# Human whole saliva proteome before and 1 and 6 months after non-surgical treatment of periodontitis

Saliva was collected from systemically healthy, non-smoking adults with stage III, grade C periodontitis, which is severe and rapidly progressing. Samples were taken before non-surgical periodontal treatment and again one and six months afterwards. Periodontitis is a chronic inflammatory disease of the tissues that support the teeth. Inflamed gums bleed readily and are infiltrated by immune cells, so saliva can carry blood and inflammatory proteins, while non-surgical treatment removes bacterial plaque and calculus from tooth and root surfaces to let the tissue heal.

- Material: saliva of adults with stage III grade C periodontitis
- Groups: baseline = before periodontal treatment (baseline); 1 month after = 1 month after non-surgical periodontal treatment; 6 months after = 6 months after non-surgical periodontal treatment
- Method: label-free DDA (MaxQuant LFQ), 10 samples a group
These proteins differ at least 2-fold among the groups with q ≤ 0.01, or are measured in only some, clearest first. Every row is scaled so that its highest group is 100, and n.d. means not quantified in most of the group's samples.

- CA1 Carbonic anhydrase 1: baseline = 100, 1 month after = 6, 6 months after = 6
- LSP1 Lymphocyte-specific protein 1: baseline = 100, 1 month after = 65, 6 months after = 22
- HBD Hemoglobin subunit delta: baseline = 100, 1 month after = 9, 6 months after = 12
- PRDX2 Peroxiredoxin-2: baseline = 100, 1 month after = 30, 6 months after = 20
- HBA1 Hemoglobin subunit alpha: baseline = 100, 1 month after = 22, 6 months after = 29
- LMNB1 Lamin-B1: baseline = 100, 1 month after = 38, 6 months after = 34
- SERPINB13 Serpin B13: baseline = 40, 1 month after = 99, 6 months after = 100
- CHI3L2 Chitinase-3-like protein 2: baseline = 43, 1 month after = 78, 6 months after = 100
- BPIFA2 BPI fold-containing family A member 2: baseline = 36, 1 month after = 78, 6 months after = 100
- IGKV1-5 Immunoglobulin kappa variable 1-5: baseline = 49, 1 month after = 80, 6 months after = 100
- BPIFB2 BPI fold-containing family B member 2: baseline = 38, 1 month after = 73, 6 months after = 100
- DMBT1 Scavenger receptor cysteine-rich domain-containing protein DMBT1: baseline = 36, 1 month after = 94, 6 months after = 100
- BASP1 Brain acid soluble protein 1: baseline = 100, 1 month after = 77, 6 months after = 50
- A2ML1 Alpha-2-macroglobulin-like protein 1: baseline = 47, 1 month after = 83, 6 months after = 100
- TCN1 Transcobalamin-1: baseline = 47, 1 month after = 100, 6 months after = 96
- HBB Hemoglobin subunit beta: baseline = 100, 1 month after = 33, 6 months after = 40
- CA2 Carbonic anhydrase 2: baseline = 100, 1 month after = 43, 6 months after = 34
- DSC2 Desmocollin-2: baseline = 50, 1 month after = 100, 6 months after = 90
- KLK1 Kallikrein-1: baseline = 36, 1 month after = 77, 6 months after = 100
- KRT14 Keratin, type I cytoskeletal 14: baseline = 34, 1 month after = 100, 6 months after = 95
- LPO Lactoperoxidase: baseline = 40, 1 month after = 87, 6 months after = 100
- NUCB2 Nucleobindin-2: baseline = 41, 1 month after = 84, 6 months after = 100
- BPIFB1 BPI fold-containing family B member 1: baseline = 40, 1 month after = 69, 6 months after = 100
- BLVRB Flavin reductase (NADPH): baseline = 100, 1 month after = 46, 6 months after = 44
- CALML3 Calmodulin-like protein 3: baseline = 48, 1 month after = 96, 6 months after = 100
- ANXA1 Annexin A1: baseline = 47, 1 month after = 94, 6 months after = 100
- SFN 14-3-3 protein sigma: baseline = 50, 1 month after = 88, 6 months after = 100
- IGKV1-17 Immunoglobulin kappa variable 1-17: baseline = 44, 1 month after = 74, 6 months after = 100
- ALDH3A1 Aldehyde dehydrogenase, dimeric NADP-preferring: baseline = 48, 1 month after = 100, 6 months after = 74
- PIP Prolactin-inducible protein: baseline = 49, 1 month after = 79, 6 months after = 100
- MUC5B Mucin-5B: baseline = 49, 1 month after = 72, 6 months after = 100

Red blood cell proteins peak before treatment, including the hemoglobin chains, carbonic anhydrase 1, peroxiredoxin-2 and flavin reductase, as does the leukocyte protein LSP1. This fits bleeding from inflamed gums easing after therapy. Secreted salivary proteins such as BPIFA2, BPIFB1, BPIFB2, DMBT1, lactoperoxidase and kallikrein-1 are higher at both later time points, but there is no untreated comparison group, so changes with time cannot be credited to treatment alone.